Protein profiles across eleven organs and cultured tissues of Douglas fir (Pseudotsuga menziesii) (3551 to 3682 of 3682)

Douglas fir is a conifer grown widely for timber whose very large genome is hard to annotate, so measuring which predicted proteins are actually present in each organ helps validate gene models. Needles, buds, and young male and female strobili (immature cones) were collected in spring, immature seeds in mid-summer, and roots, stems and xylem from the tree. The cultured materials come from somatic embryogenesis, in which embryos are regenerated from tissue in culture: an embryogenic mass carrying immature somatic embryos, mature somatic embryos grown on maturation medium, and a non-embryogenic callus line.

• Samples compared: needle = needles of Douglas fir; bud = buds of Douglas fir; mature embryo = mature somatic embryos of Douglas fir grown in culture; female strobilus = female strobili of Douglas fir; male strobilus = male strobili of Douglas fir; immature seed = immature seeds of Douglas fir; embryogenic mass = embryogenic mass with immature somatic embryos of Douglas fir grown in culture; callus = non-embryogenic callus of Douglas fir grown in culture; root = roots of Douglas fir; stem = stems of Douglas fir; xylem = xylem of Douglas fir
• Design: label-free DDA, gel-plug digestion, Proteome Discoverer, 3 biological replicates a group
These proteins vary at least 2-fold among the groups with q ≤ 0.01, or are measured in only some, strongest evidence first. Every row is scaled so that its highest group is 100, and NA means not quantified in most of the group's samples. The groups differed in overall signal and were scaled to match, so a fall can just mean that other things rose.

Gene or accession	Name	needle	bud	mature embryo	female strobilus	male strobilus	immature seed	embryogenic mass	callus	root	stem	xylem
PSME_00011022-RA	NHP2-like protein 1 isoform X2	30	94	NA	63	100	NA	27	32	62	27	NA
PSME_00056854-RA	glycylpeptide N-tetradecanoyltransferase 1	44	80	57	100	82	31	70	60	56	55	32
PSME_00005274-RA	polyadenylate-binding protein-interacting protein 12-like	NA	NA	31	36	100	NA	NA	NA	38	NA	NA
PSME_00032764-RA	glutathione S-transferase U17	100	NA	NA	NA	NA	NA	17	39	NA	24	NA
PSME_00049782-RA	protein STABILIZED1	49	78	100	67	NA	NA	NA	NA	28	82	NA
PSME_00044349-RA	palmitoyl-acyl carrier protein thioesterase, chloroplastic	54	17	NA	24	100	NA	35	16	NA	NA	NA
PSME_00003184-RA	60S ribosomal protein L24-1 isoform 1	NA	NA	26	NA	NA	56	100	NA	NA	NA	NA
PSME_00009260-RA		NA	32	43	81	100	NA	28	NA	NA	NA	NA
PSME_00041704-RA	UDP-glycosyltransferase 74E1	NA	23	NA	33	NA	NA	87	40	100	NA	NA
PSME_00026049-RA	not_annotated	46	64	49	57	48	37	41	47	57	57	100
PSME_00016590-RA	pantothenate kinase 2 isoform X1	29	70	33	100	48	43	69	79	56	53	NA
PSME_00005472-RA	long chain acyl-CoA synthetase 4	100	19	20	57	22	40	25	24	26	67	51
PSME_00002424-RA		NA	51	69	18	100	NA	40	NA	40	NA	NA
PSME_00001110-RA	DAG protein, chloroplastic-like	NA	NA	31	NA	NA	NA	100	NA	NA	19	NA
PSME_00041032-RA	cell division protein FtsZ homolog 2-2, chloroplastic	62	30	68	25	NA	NA	57	100	NA	23	NA
PSME_00039953-RA	GTP binding protein	NA	NA	30	NA	NA	51	46	100	36	NA	NA
PSME_00010583-RA	zinc-binding alcohol dehydrogenase domain-containing protein 2	100	31	52	56	37	28	59	83	45	44	NA
PSME_00048529-RA	tubulin alpha chain	NA	NA	NA	NA	NA	NA	92	17	100	NA	NA
PSME_00026247-RA	Lipid transfer protein	NA	NA	NA	100	23	NA	NA	NA	NA	NA	NA
PSME_00042490-RA	Mechanosensitive ion channel protein isoform 3	NA	52	42	NA	NA	100	78	99	98	42	25
PSME_00006539-RA	ran-binding protein 10 isoform X1	54	100	63	68	90	36	51	47	60	52	61
PSME_00003901-RA	symplekin-like isoform X3	NA	74	100	NA	NA	NA	80	32	27	NA	NA
PSME_00034625-RA	protein-tyrosine-phosphatase IBR5	NA	26	44	NA	47	NA	35	100	91	NA	NA
PSME_00029419-RA		100	NA	87	NA	NA	NA	NA	41	NA	NA	NA
PSME_00015569-RA	4-coumarate--CoA ligase 2	43	NA	NA	NA	100	NA	NA	29	55	NA	NA
PSME_00020691-RA	translation factor GUF1 homolog, chloroplastic	100	NA	NA	23	NA	NA	NA	NA	NA	NA	NA
PSME_00040453-RA	IAA-amino acid hydrolase ILR1-like 5 isoform X1	NA	NA	100	NA	NA	NA	31	NA	99	NA	NA
PSME_00011993-RA	aspartate--tRNA ligase, cytoplasmic	31	55	80	60	35	100	61	78	35	60	48
PSME_00040999-RA	RAN GTPase-activating protein 2	NA	100	92	58	66	63	53	79	62	84	38
PSME_00047911-RA	calmodulin	68	100	19	51	52	40	28	31	37	24	NA
PSME_00049459-RA	probable transcription factor PosF21	27	45	34	74	46	85	100	45	59	73	20
PSME_00037947-RA	two-on-two hemoglobin-3	26	NA	NA	NA	NA	NA	100	NA	26	NA	NA
PSME_00035623-RA	vacuolar protein sorting-associated protein 27 isoform X1	59	63	77	NA	100	NA	32	45	81	33	32
PSME_00045898-RA	BAH and coiled-coil domain-containing protein 1-like	NA	88	100	90	NA	46	42	33	39	44	NA
PSME_00050131-RA	serine hydroxymethyltransferase 4-like	NA	NA	NA	42	100	NA	30	35	37	NA	NA
PSME_00001102-RA	WD repeat and HMG-box DNA-binding protein 1	NA	100	38	29	21	NA	44	NA	NA	NA	NA
PSME_00004056-RA	polypyrimidine tract-binding protein homolog 3 isoform X1	26	100	73	55	68	NA	89	49	34	53	29
PSME_00044461-RA	not_annotated	NA	NA	63	NA	34	NA	100	30	61	NA	NA
PSME_00047574-RA	40S ribosomal protein S21-2	40	100	62	74	78	65	78	70	91	66	54
PSME_00012876-RA	hsp70 nucleotide exchange factor FES1 isoform X1	51	85	42	NA	20	NA	100	51	53	23	NA
PSME_00004394-RA	peroxidase 5-like	100	NA	NA	NA	NA	NA	NA	NA	30	NA	NA
PSME_00016664-RA	WD repeat-containing protein 48	NA	58	87	58	100	NA	59	60	80	22	NA
PSME_00007553-RA	GTP-binding protein YPTM2	NA	NA	42	NA	NA	100	52	86	35	26	NA
PSME_00016192-RA	DNA-damage-repair/toleration protein DRT111, chloroplastic	NA	80	90	53	30	NA	57	100	65	43	NA
PSME_00027505-RA	mitogen-activated protein kinase homolog NTF6	31	NA	33	NA	NA	36	100	66	NA	NA	NA
PSME_00041729-RA	probable diaminopimelate decarboxylase, chloroplastic	20	NA	49	NA	NA	NA	100	56	NA	NA	NA
PSME_00018736-RA	peroxisomal (S)-2-hydroxy-acid oxidase GLO1-like	NA	NA	30	NA	NA	NA	34	100	NA	NA	NA
PSME_00001426-RA	short-chain type dehydrogenase/reductase-like	NA	41	47	NA	NA	NA	27	100	28	97	NA
PSME_00026913-RA	Cultured cell, putative isoform 1	27	45	95	100	40	86	48	65	52	55	44
PSME_00038709-RA	phytoene synthase 2, chloroplastic-like	NA	NA	36	NA	NA	100	NA	NA	NA	NA	NA
PSME_00021338-RA	uninformative	NA	88	100	40	23	NA	84	37	NA	31	93
PSME_00006443-RA	4-coumarate--CoA ligase-like 5	100	NA	NA	NA	NA	NA	23	NA	NA	NA	NA
PSME_00009782-RA	caffeic acid 3-O-methyltransferase	NA	NA	NA	NA	NA	NA	29	100	NA	65	NA
PSME_00012578-RA	chorismate mutase 1, chloroplastic	NA	40	NA	NA	NA	NA	NA	39	100	29	76
PSME_00027645-RA		62	76	21	NA	NA	100	NA	NA	NA	62	NA
PSME_00018232-RA	proteasome subunit alpha type-7	70	52	52	41	50	92	49	91	100	52	72
PSME_00029466-RA	kaurene synthase	NA	NA	100	33	NA	NA	26	NA	NA	NA	NA
PSME_00052104-RA	protein mago nashi homolog	37	100	34	62	43	27	49	31	59	70	81
PSME_00014516-RA	zeaxanthin epoxidase, chloroplastic	NA	NA	NA	NA	NA	NA	NA	100	47	22	NA
PSME_00001428-RA	short-chain type dehydrogenase/reductase	NA	NA	NA	NA	NA	NA	25	100	57	66	NA
PSME_00025310-RA	LOW QUALITY PROTEIN: CLPTM1-like membrane protein cnrB	NA	30	89	49	100	NA	NA	NA	NA	NA	NA
PSME_00001643-RA	prosaposin-like isoform X1	43	51	83	35	37	NA	38	53	100	35	NA
PSME_00040980-RA	5-oxoprolinase	94	64	100	46	60	63	47	83	48	78	85
PSME_00043986-RA	Uncharacterized protein TCM_046763	NA	NA	22	56	NA	NA	22	NA	100	NA	NA
PSME_00013986-RA	isoprene synthase, chloroplastic-like isoform X1	NA	NA	NA	100	43	NA	NA	NA	NA	NA	NA
PSME_00055930-RA	cell division protein FtsZ homolog 2-1, chloroplastic-like isoform X3	NA	62	59	100	57	NA	72	68	35	82	82
PSME_00003972-RA	ABC transporter F family member 3	96	100	64	49	67	32	89	42	46	45	NA
PSME_00016678-RA	not_annotated	NA	100	61	88	94	NA	51	NA	29	NA	NA
PSME_00000974-RA	signal recognition particle receptor subunit beta-like	34	69	100	50	70	85	81	61	49	59	90
PSME_00004064-RA	UDP-D-xylose:L-fucose alpha-1,3-D-xylosyltransferase 2-like	NA	72	67	100	71	NA	39	NA	84	NA	NA
PSME_00022548-RA	metacaspase-9-like	NA	40	NA	NA	73	NA	NA	NA	100	NA	NA
PSME_00017072-RA	proteasome subunit alpha type, putative	42	72	74	60	70	NA	71	95	61	87	100
PSME_00014574-RA	auxin-repressed 12.5 kDa protein isoform X1	NA	NA	NA	NA	NA	NA	NA	41	NA	NA	100
PSME_00033199-RA	Peroxidase 12	NA	NA	NA	NA	NA	NA	30	100	NA	29	NA
PSME_00027052-RA	stromal cell-derived factor 2-like protein	100	69	71	61	86	63	44	35	84	38	NA
PSME_00042009-RA	beta-D-xylosidase 4	100	36	NA	81	83	NA	NA	NA	NA	81	NA
PSME_00037049-RA	DEAD-box ATP-dependent RNA helicase 37-like	32	64	67	84	61	38	66	84	40	100	48
PSME_00024535-RA	serine hydroxymethyltransferase 3, chloroplastic-like	NA	55	100	27	NA	52	56	NA	34	NA	NA
PSME_00050167-RA	cytochrome B5 isoform D	NA	45	24	79	54	75	59	64	100	65	45
PSME_00039667-RA	Uncharacterized protein TCM_010459	NA	NA	NA	NA	NA	NA	36	100	NA	NA	NA
PSME_00013739-RA	tubulin-folding cofactor D	NA	NA	NA	58	NA	NA	100	29	NA	NA	NA
PSME_00005067-RA	target of Myb protein 1	92	47	88	59	81	72	76	100	68	97	90
PSME_00033470-RA	probable WRKY transcription factor 71	NA	NA	29	NA	100	NA	80	NA	NA	NA	NA
PSME_00032751-RA	1-aminocyclopropane-1-carboxylate oxidase	NA	NA	NA	NA	NA	NA	NA	100	35	NA	NA
PSME_00011076-RA	proteasome subunit alpha type-6	53	54	62	44	48	72	66	100	80	46	63
PSME_00000241-RA	translation initiation factor eIF-2B subunit beta isoform X2	100	69	66	73	87	40	60	54	67	49	69
PSME_00003541-RA	lipase-like PAD4	NA	46	NA	29	NA	NA	NA	56	90	100	45
PSME_00001472-RA	Uncharacterized protein isoform 1	NA	NA	100	NA	NA	NA	54	NA	NA	36	70
PSME_00023862-RA	NPL4-like protein 1	42	44	100	NA	99	NA	50	33	NA	NA	NA
PSME_00038613-RA	receptor-like serine/threonine-protein kinase ALE2	NA	100	NA	66	94	NA	31	NA	NA	53	NA
PSME_00014859-RA	gamma-glutamyltranspeptidase 3 isoform X2	NA	NA	NA	NA	55	NA	30	61	100	NA	NA
PSME_00019346-RA	aconitate hydratase, cytoplasmic	37	39	57	58	44	NA	53	100	52	63	88
PSME_00015563-RA		NA	NA	100	NA	NA	NA	NA	NA	NA	35	NA
PSME_00027658-RA	AAA-type ATPase family protein	31	NA	NA	NA	NA	100	44	78	54	30	NA
PSME_00038464-RA	ER membrane protein complex subunit 8/9 homolog	56	72	99	38	72	NA	81	65	100	49	44
PSME_00010112-RA	protein SUPPRESSOR OF GENE SILENCING 3 homolog	NA	NA	99	NA	NA	100	NA	31	NA	41	NA
PSME_00020693-RA	cell division cycle protein 48 homolog	100	87	36	45	78	NA	32	NA	43	31	NA
PSME_00002757-RA	heparanase-like protein 3	37	NA	NA	NA	NA	NA	NA	NA	NA	100	NA
PSME_00002309-RA	DsRNA-binding domain-like superfamily protein isoform 2	NA	100	44	NA	NA	NA	NA	NA	NA	NA	NA
PSME_00040253-RA		51	65	55	43	66	78	76	100	76	56	70
PSME_00044462-RA	CO(2)-response secreted protease	70	NA	NA	NA	NA	NA	NA	37	NA	100	NA
PSME_00024124-RA	7-deoxyloganetin glucosyltransferase-like	100	NA	NA	NA	NA	80	NA	36	NA	NA	41
PSME_00006153-RA	transmembrane 9 superfamily member 4-like	NA	NA	32	70	91	70	100	NA	NA	NA	NA
PSME_00015718-RA	3-isopropylmalate dehydrogenase 2, chloroplastic	48	95	49	90	58	42	41	100	79	68	52
PSME_00041811-RA	serine/threonine-protein phosphatase BSL3	87	73	90	100	73	77	71	72	65	90	31
PSME_00020187-RA	peroxisomal fatty acid beta-oxidation multifunctional protein AIM1-like	NA	NA	33	NA	NA	NA	NA	100	NA	NA	NA
PSME_00031180-RA	ABC transporter E family member 2	47	82	95	88	53	86	100	69	41	42	NA
PSME_00040379-RA	leucine-rich repeat receptor-like serine/threonine-protein kinase BAM1	NA	NA	49	NA	NA	NA	NA	66	100	83	NA
PSME_00013356-RA	threonine--tRNA ligase, mitochondrial-like isoform X1	NA	NA	66	NA	NA	NA	100	NA	NA	45	NA
PSME_00018648-RA	thioredoxin reductase NTRB-like	83	100	87	65	NA	NA	62	93	64	50	41
PSME_00015855-RA	probable histone H2A.2 isoform X2	42	NA	100	NA	NA	NA	NA	42	NA	NA	NA
PSME_00018200-RA	eukaryotic translation initiation factor 1A	NA	56	NA	61	100	NA	39	NA	97	NA	NA
PSME_00019371-RA	Gibberellin-regulated family protein, putative	NA	82	76	100	NA	NA	62	42	54	NA	NA
PSME_00018737-RA	dirigent protein 17-like	NA	NA	39	NA	NA	57	100	NA	NA	NA	NA
PSME_00030767-RA	ras-related protein RABE1a	NA	NA	NA	NA	NA	NA	100	42	NA	NA	NA
PSME_00057169-RA	glyceraldehyde-3-phosphate dehydrogenase B	NA	48	NA	100	NA	NA	NA	43	NA	NA	NA
PSME_00011217-RA	exosome complex component RRP43-like	NA	100	78	53	NA	85	73	84	45	64	60
PSME_00008192-RA	polyadenylate-binding protein-interacting protein 4 isoform X1	NA	NA	49	NA	NA	NA	100	NA	NA	NA	NA
PSME_00031331-RA	alpha-1,4-glucan-protein synthase	100	47	32	NA	30	27	56	27	30	NA	NA
PSME_00035478-RA	2-methylene-furan-3-one reductase-like	NA	NA	NA	NA	NA	57	NA	NA	NA	100	NA
PSME_00003610-RA	alpha-galactosidase-like isoform X2	NA	NA	NA	NA	NA	NA	56	NA	NA	NA	100
PSME_00022545-RA	metacaspase-9	NA	NA	NA	NA	100	NA	NA	NA	93	NA	NA
PSME_00054231-RA	glucan endo-1,3-beta-glucosidase-like	100	NA	NA	NA	NA	NA	NA	NA	NA	NA	NA
PSME_00027223-RA	cationic peroxidase 1-like	100	NA	NA	NA	NA	NA	NA	NA	NA	NA	NA
PSME_00021142-RA	citrin precursor	NA	NA	NA	NA	NA	100	NA	NA	NA	NA	NA
PSME_00026900-RA	lysosomal beta glucosidase-like isoform X2	NA	NA	NA	NA	100	NA	NA	NA	NA	NA	NA
PSME_00042623-RA	major allergen Pru ar 1	100	NA	NA	NA	NA	NA	NA	NA	NA	NA	NA
PSME_00019825-RA	pectate lyase	NA	NA	NA	NA	100	NA	NA	NA	NA	NA	NA
PSME_00044021-RA	galactose oxidase	NA	NA	NA	NA	NA	NA	NA	NA	100	NA	NA
PSME_00056488-RA	subtilisin-like protease-like	NA	NA	NA	NA	100	NA	NA	NA	NA	NA	NA
PSME_00046578-RA	bifunctional dihydroflavonol 4-reductase/flavanone 4-reductase	100	NA	NA	NA	NA	NA	NA	NA	NA	NA	NA
PSME_00039895-RA	probable L-gulonolactone oxidase 6	100	NA	NA	NA	NA	NA	NA	NA	NA	NA	NA